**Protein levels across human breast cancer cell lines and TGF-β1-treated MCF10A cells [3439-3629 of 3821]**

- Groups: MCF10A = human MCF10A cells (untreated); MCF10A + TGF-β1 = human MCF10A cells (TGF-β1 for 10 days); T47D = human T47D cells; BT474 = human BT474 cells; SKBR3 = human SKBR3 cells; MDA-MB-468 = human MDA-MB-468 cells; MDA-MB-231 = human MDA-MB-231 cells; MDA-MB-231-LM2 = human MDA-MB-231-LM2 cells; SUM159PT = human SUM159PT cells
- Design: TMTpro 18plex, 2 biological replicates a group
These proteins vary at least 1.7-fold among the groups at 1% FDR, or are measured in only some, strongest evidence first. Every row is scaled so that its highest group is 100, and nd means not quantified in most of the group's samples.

gene_name	protein	MCF10A	MCF10A + TGF-β1	T47D	BT474	SKBR3	MDA-MB-468	MDA-MB-231	MDA-MB-231-LM2	SUM159PT
TBC1D15	TBC1 domain family member 15	63	64	100	74	88	70	56	74	65
STXBP3	Syntaxin-binding protein 3	81	94	94	100	95	86	56	77	93
MOSPD2	Motile sperm domain-containing protein 2	71	92	70	94	59	100	56	73	76
VPS13D	Intermembrane lipid transfer protein VPS13D	84	82	93	97	100	68	58	66	73
CERT1	Ceramide transfer protein	60	70	65	100	84	67	62	68	56
ATXN2	Ataxin-2	57	72	77	86	85	58	100	71	65
VARS1	Valine--tRNA ligase	88	81	73	55	100	83	70	77	78
RPL18A	Large ribosomal subunit protein eL20	100	85	74	55	76	79	92	79	86
THAP12	52 kDa repressor of the inhibitor of the protein kinase	76	100	64	69	70	71	60	78	56
MMAA	Methylmalonic aciduria type A protein, mitochondrial	100	86	82	97	94	69	56	55	86
H2BC20P	Putative histone H2B type 2-C	69	53	76	86	83	94	91	86	100
SBNO1	Protein strawberry notch homolog 1	65	56	83	73	67	62	100	70	61
RPL10	Large ribosomal subunit protein uL16	100	89	70	56	74	76	86	71	86
STIL	SCL-interrupting locus protein	59	63	55	53	67	100	95	87	68
MTA1	Metastasis-associated protein MTA1	68	71	65	67	58	68	55	66	100
RPL7L1	Ribosomal protein uL30-like	91	66	62	57	73	75	100	86	82
CETN2	Centrin-2	70	92	100	66	55	100	73	98	73
PPIH	Peptidyl-prolyl cis-trans isomerase H	81	70	62	58	66	100	96	73	66
SUB1	Activated RNA polymerase II transcriptional coactivator p15	66	57	61	100	59	65	71	74	100
STT3B	Dolichyl-diphosphooligosaccharide--protein glycosyltransferase subunit STT3B	65	81	72	90	83	55	66	68	100
TEAD1	Transcriptional enhancer factor TEF-1	68	64	60	56	76	62	84	100	70
MRFAP1	MORF4 family-associated protein 1	69	69	86	52	56	77	76	100	74
FRK	Tyrosine-protein kinase FRK	59	58	56	84	85	98	48	64	100
AUP1	Lipid droplet-regulating VLDL assembly factor AUP1	83	79	57	79	100	66	87	61	82
PPOX	Protoporphyrinogen oxidase	70	87	92	100	83	79	56	68	66
HSPBP1	Hsp70-binding protein 1	86	70	73	56	80	100	83	66	68
HIKESHI	Protein Hikeshi	87	66	100	58	66	74	54	64	60
CCNY	Cyclin-Y	65	47	100	79	75	59	63	70	71
MID1IP1	Mid1-interacting protein 1	94	69	73	100	72	89	66	63	55
GPR89B	Golgi pH regulator B	67	74	100	64	81	87	66	58	58
RMDN3	Regulator of microtubule dynamics protein 3	69	100	95	61	80	56	68	77	82
EIF1AX	Eukaryotic translation initiation factor 1A, X-chromosomal	97	71	70	73	100	76	59	57	61
CUL2	Cullin-2	70	74	58	69	73	57	100	88	73
CAPNS1	Calpain small subunit 1	81	95	56	77	100	83	75	90	74
TIMM23	Mitochondrial import inner membrane translocase subunit Tim23	78	57	96	83	100	71	65	56	60
NDUFB4	NADH dehydrogenase [ubiquinone] 1 beta subcomplex subunit 4	93	81	77	88	100	76	54	56	68
TNRC6A	Trinucleotide repeat-containing gene 6A protein	78	100	57	54	59	83	76	83	89
USP15	Ubiquitin carboxyl-terminal hydrolase 15	73	64	85	71	68	56	73	100	72
ATG7	Ubiquitin-like modifier-activating enzyme ATG7	81	97	89	73	80	64	57	81	100
DNAAF10	Dynein axonemal assembly factor 10	62	68	59	75	86	58	100	81	67
MTHFD1	C-1-tetrahydrofolate synthase, cytoplasmic	78	57	100	66	81	61	83	88	72
MCM2	DNA replication licensing factor MCM2	90	57	92	90	70	100	83	76	94
USP20	Ubiquitin carboxyl-terminal hydrolase 20	54	61	95	100	62	66	60	60	62
RASSF7	Ras association domain-containing protein 7	65	69	62	59	100	80	76	62	52
NME1	Nucleoside diphosphate kinase A	93	74	100	72	94	57	74	83	91
CHCHD3	MICOS complex subunit MIC19	89	78	81	100	53	88	81	74	98
HNRNPH2	Heterogeneous nuclear ribonucleoprotein H2	59	67	100	64	57	70	59	81	71
ANAPC16	Anaphase-promoting complex subunit 16	70	71	62	67	50	57	99	100	79
DENND4A	C-myc promoter-binding protein	91	94	75	79	69	50	65	70	100
PUM2	Pumilio homolog 2	71	61	52	92	72	88	100	83	76
GCC2	GRIP and coiled-coil domain-containing protein 2	56	64	65	59	51	67	66	100	86
HIRA	Protein HIRA	73	64	65	100	77	53	70	63	84
MAN2B1	Lysosomal alpha-mannosidase	44	54	80	92	49	100	75	71	80
MARCHF5	E3 ubiquitin-protein ligase MARCHF5	53	63	59	100	64	81	59	66	62
ARPC3	Actin-related protein 2/3 complex subunit 3	84	100	56	68	63	66	73	76	76
FANCD2	Fanconi anemia group D2 protein	73	56	94	90	100	91	82	83	80
TSR3	18S rRNA aminocarboxypropyltransferase	100	97	69	50	61	66	87	83	71
RBBP7	Histone-binding protein RBBP7	69	56	89	75	72	100	70	75	86
MCM6	DNA replication licensing factor MCM6	88	57	88	92	66	100	83	79	96
CCNK	Cyclin-K	72	70	67	100	50	67	64	67	65
BRCA1	Breast cancer type 1 susceptibility protein	57	62	98	97	81	97	80	100	61
ATL3	Atlastin-3	69	100	83	66	57	87	72	90	83
USP53	Ubiquitin carboxyl-terminal hydrolase 53	68	66	91	66	72	56	62	72	100
EPN1	Epsin-1	58	72	53	61	59	100	70	61	91
H3-7	Histone H3-7	62	50	78	100	88	72	76	77	82
MED6	Mediator of RNA polymerase II transcription subunit 6	68	56	94	77	53	63	100	72	65
THG1L	Probable tRNA(His) guanylyltransferase	100	86	77	57	62	65	73	74	65
CSTF2	Cleavage stimulation factor subunit 2	65	64	76	57	56	82	83	100	65
UHRF2	E3 ubiquitin-protein ligase UHRF2	92	100	58	60	75	58	68	69	64
PRPF18	Pre-mRNA-splicing factor 18	65	61	71	53	65	76	100	90	68
SRPK2	SRSF protein kinase 2	66	77	74	85	100	65	53	65	92
TAF7	Transcription initiation factor TFIID subunit 7	68	81	100	74	75	78	90	97	56
UBA52	Ubiquitin-ribosomal protein eL40 fusion protein	100	77	69	54	78	86	91	75	96
ANAPC5	Anaphase-promoting complex subunit 5	87	66	79	91	54	66	100	83	80
OXA1L	Mitochondrial inner membrane protein OXA1L	89	62	77	83	100	57	67	71	67
RPL13	Large ribosomal subunit protein eL13	100	90	68	56	74	72	88	74	78
TRMT1L	tRNA (guanine(27)-N(2))-dimethyltransferase	100	93	79	57	97	78	83	75	83
COA7	Cytochrome c oxidase assembly factor 7	88	59	72	52	86	100	82	64	69
AHDC1	Transcription factor Gibbin	72	91	56	76	91	69	81	73	100
DENND4B	DENN domain-containing protein 4B	63	62	75	100	81	78	57	56	71
STARD13	StAR-related lipid transfer protein 13	76	100	67	66	55	72	72	70	66
PRDX1	Peroxiredoxin-1	79	78	63	64	100	68	60	52	81
RPL28	Large ribosomal subunit protein eL28	100	98	72	57	77	82	91	77	92
POMGNT1	Protein O-linked-mannose beta-1,2-N-acetylglucosaminyltransferase 1	51	100	73	58	65	65	64	73	81
YTHDC2	3'-5' RNA helicase YTHDC2	86	73	76	55	74	100	72	74	78
OXR1	Oxidation resistance protein 1	87	78	84	100	49	67	69	67	58
SERINC1	Serine incorporator 1	61	100	52	68	58	60	100	90	62
ALG6	Dolichyl pyrophosphate Man9GlcNAc2 alpha-1,3-glucosyltransferase	63	55	80	69	74	100	84	58	56
FCHO2	F-BAR domain only protein 2	83	85	86	57	86	89	95	99	100
EML3	Echinoderm microtubule-associated protein-like 3	81	98	84	50	100	93	65	74	97
ZNF507	Zinc finger protein 507	73	84	50	74	87	64	74	100	97
RPL31	Large ribosomal subunit protein eL31	100	92	75	56	80	86	100	76	89
ZMYM2	Zinc finger MYM-type protein 2	57	59	59	100	60	50	52	53	52
ZNF511	Zinc finger protein 511	74	64	57	53	83	69	85	100	93
LMNB1	Lamin-B1	71	60	72	72	57	100	83	75	79
TAF15	TATA-binding protein-associated factor 2N	72	59	100	75	52	53	92	75	100
SAMD1	Sterile alpha motif domain-containing protein 1	56	50	53	83	58	75	100	66	70
RAVER1	Ribonucleoprotein PTB-binding 1	69	66	57	79	64	100	90	78	76
GMPPB	Mannose-1-phosphate guanylyltransferase catalytic subunit beta	62	100	65	92	88	74	54	67	61
GSK3B	Glycogen synthase kinase-3 beta	63	74	64	100	62	73	54	55	69
SNX8	Sorting nexin-8	57	73	67	66	100	69	58	70	61
DDX24	ATP-dependent RNA helicase DDX24	85	71	100	77	77	57	86	99	72
ATP6V1D	V-type proton ATPase subunit D	49	55	100	57	61	47	41	44	49
UBE2J1	Ubiquitin-conjugating enzyme E2 J1	64	100	54	83	89	89	66	60	67
COX7A2	Cytochrome c oxidase subunit 7A2, mitochondrial	94	87	100	79	53	93	70	60	85
JMJD1C	Probable JmjC domain-containing histone demethylation protein 2C	56	60	52	68	69	69	87	100	75
ZHX1	Zinc fingers and homeoboxes protein 1	89	59	83	55	64	72	100	98	59
SPG21	Maspardin	56	68	100	74	81	64	67	67	66
AMOTL2	Angiomotin-like protein 2	57	60	88	57	57	100	91	91	78
POLDIP2	Polymerase delta-interacting protein 2	78	63	78	69	100	57	62	61	63
ERGIC2	Endoplasmic reticulum-Golgi intermediate compartment protein 2	78	90	100	63	68	64	54	67	69
PGRMC2	Membrane-associated progesterone receptor component 2	57	88	96	60	71	60	71	76	100
MT-ND1	NADH-ubiquinone oxidoreductase chain 1	84	74	77	59	100	76	52	49	61
PYM1	Partner of Y14 and mago	76	67	100	76	65	72	49	72	64
VPS35	Vacuolar protein sorting-associated protein 35	65	76	65	79	100	70	69	56	66
MTIF3	Translation initiation factor IF-3, mitochondrial	72	66	76	100	83	61	56	62	58
RBFA	Putative ribosome-binding factor A, mitochondrial	83	95	67	100	85	89	52	49	70
CAND1	Cullin-associated NEDD8-dissociated protein 1	80	83	100	82	96	68	57	74	70
TIMM8A	Mitochondrial import inner membrane translocase subunit Tim8 A	56	58	100	60	67	67	57	76	51
RPL32	Large ribosomal subunit protein eL32	100	83	73	56	80	80	89	72	82
POLR2H	DNA-directed RNA polymerases I, II, and III subunit RPABC3	72	61	100	55	56	54	63	64	67
PFKFB4	6-phosphofructo-2-kinase/fructose-2,6-bisphosphatase 4	59	53	74	83	100	74	51	51	57
SARS2	Serine--tRNA ligase, mitochondrial	70	72	63	84	100	71	75	57	65
MSI2	RNA-binding protein Musashi homolog 2	71	63	74	100	60	68	58	59	77
CDC23	Cell division cycle protein 23 homolog	71	79	63	69	58	69	100	92	71
MED10	Mediator of RNA polymerase II transcription subunit 10	79	77	97	88	53	82	100	96	82
CTU2	Cytoplasmic tRNA 2-thiolation protein 2	68	62	77	64	58	72	100	89	80
ERCC4	DNA repair endonuclease XPF	75	76	100	88	83	55	72	90	98
PPIL1	Peptidyl-prolyl cis-trans isomerase-like 1	67	66	80	71	58	77	89	100	65
CASC3	Protein CASC3	55	55	100	69	100	62	76	75	69
STX6	Syntaxin-6	77	62	98	94	100	55	65	73	68
PAPOLG	Poly(A) polymerase gamma	67	63	55	58	74	65	100	66	57
MCM4	DNA replication licensing factor MCM4	89	57	84	86	72	100	84	80	90
DPH2	2-(3-amino-3-carboxypropyl)histidine synthase subunit 2	88	69	77	49	69	100	75	66	59
CCDC12	Coiled-coil domain-containing protein 12	72	56	84	72	100	72	90	98	71
DNM1L	Dynamin-1-like protein	86	100	77	67	78	57	64	77	71
NUCKS1	Nuclear ubiquitous casein and cyclin-dependent kinase substrate 1	100	83	76	69	53	65	66	75	78
MRPL42	Large ribosomal subunit protein mL42	78	56	81	100	79	60	54	51	60
ACTB	Actin, cytoplasmic 1	74	100	57	61	61	75	65	69	77
POLR1G	DNA-directed RNA polymerase I subunit RPA34	77	58	76	57	79	75	100	80	72
EHD3	EH domain-containing protein 3	50	61	74	56	66	76	68	100	53
DSN1	Kinetochore-associated protein DSN1 homolog	62	66	80	62	61	58	92	100	51
PIBF1	Progesterone-induced-blocking factor 1	72	81	76	68	51	66	100	85	65
CTCF	Transcriptional repressor CTCF	69	57	89	100	80	74	91	75	75
PLCH1	1-phosphatidylinositol 4,5-bisphosphate phosphodiesterase eta-1	62	72	97	53	100	68	79	63	97
TMED7	Transmembrane emp24 domain-containing protein 7	56	100	80	45	58	62	54	61	78
ABL2	Tyrosine-protein kinase ABL2	84	95	73	52	61	63	83	100	78
ATP2B3	Plasma membrane calcium-transporting ATPase 3	70	63	66	50	51	60	97	88	100
PLK1	Serine/threonine-protein kinase PLK1	65	52	85	59	69	100	94	92	52
CSNK1D	Casein kinase I isoform delta	57	73	81	100	94	78	53	51	57
UBB	Polyubiquitin-B	50	100	54	65	61	59	51	65	54
LSM6	U6 snRNA-associated Sm-like protein LSm6	96	64	52	69	50	62	81	89	100
UCKL1	Uridine-cytidine kinase-like 1	78	80	62	91	56	58	100	88	61
MTCL1	Microtubule cross-linking factor 1	63	52	74	71	90	100	82	70	89
TOP3B	DNA topoisomerase 3-beta-1	100	81	57	79	57	84	79	70	77
SHKBP1	SH3KBP1-binding protein 1	73	100	58	58	53	84	87	53	80
UQCRQ	Cytochrome b-c1 complex subunit 8	100	88	76	96	90	56	58	63	69
FA2H	Fatty acid 2-hydroxylase	54	56	63	100	96	75	61	66	60
ZC3H18	Zinc finger CCCH domain-containing protein 18	83	82	95	86	57	86	100	72	88
TBC1D14	TBC1 domain family member 14	63	100	40	46	35	42	45	40	49
PARG	Poly(ADP-ribose) glycohydrolase	64	57	100	68	78	69	75	88	58
PPP1R10	Serine/threonine-protein phosphatase 1 regulatory subunit 10	89	80	78	100	53	75	84	87	86
EFL1	Elongation factor-like GTPase 1	84	100	73	86	80	71	69	84	57
RXRA	Retinoic acid receptor RXR-alpha	87	57	80	80	98	78	76	79	100
LRWD1	Leucine-rich repeat and WD repeat-containing protein 1	72	56	75	78	100	84	91	80	83
ME2	NAD-dependent malic enzyme, mitochondrial	100	79	33	62	48	62	46	27	65
MAP3K11	Mitogen-activated protein kinase kinase kinase 11	63	70	86	96	70	100	51	59	67
CTBP2	C-terminal-binding protein 2	88	100	55	67	60	77	65	69	75
EXOG	Nuclease EXOG, mitochondrial	77	90	54	53	61	62	63	97	100
ATG9A	Autophagy-related protein 9A	88	84	52	68	71	73	59	65	100
RCC1	Regulator of chromosome condensation	81	57	69	65	100	73	73	61	76
NFKBIE	NF-kappa-B inhibitor epsilon	53	70	75	78	64	85	100	96	82
PELP1	Proline-, glutamic acid- and leucine-rich protein 1	100	83	75	72	92	69	58	73	81
FNBP1	Formin-binding protein 1	62	59	55	64	54	59	90	100	64
TERF2	Telomeric repeat-binding factor 2	86	73	82	87	54	79	100	89	84
BPTF	Nucleosome-remodeling factor subunit BPTF	61	59	66	58	100	57	65	74	68
SLC39A7	Zinc transporter SLC39A7	50	99	79	100	61	89	51	66	99
DAB2IP	Disabled homolog 2-interacting protein	82	65	89	74	100	65	64	67	55
TOM1L2	TOM1-like protein 2	57	71	67	100	64	59	60	65	63
KIF20B	Kinesin-like protein KIF20B	66	59	74	59	57	72	90	100	64
NSUN4	5-cytosine rRNA methyltransferase NSUN4	85	77	58	76	100	82	53	58	80
TDP1	Tyrosyl-DNA phosphodiesterase 1	65	57	55	67	100	57	60	70	54
GATC	Glutamyl-tRNA(Gln) amidotransferase subunit C, mitochondrial	70	59	77	100	73	85	58	57	73
C6orf89	Bombesin receptor-activated protein C6orf89	66	84	92	100	82	88	55	59	81
RPL10A	Large ribosomal subunit protein uL1	100	88	71	58	76	81	88	77	87
DHX15	ATP-dependent RNA helicase DHX15	84	67	58	82	72	77	100	70	69
DR1	Protein Dr1	55	56	55	56	53	91	69	100	67
ZNRD2	Protein ZNRD2	55	71	94	73	69	100	68	66	59
CSNK1G3	Casein kinase I isoform gamma-3	94	80	70	57	62	72	90	100	69
OCLN	Occludin	66	68	90	76	77	100	65	67	51
BRAF	Serine/threonine-protein kinase B-raf	57	66	95	100	85	64	75	67	56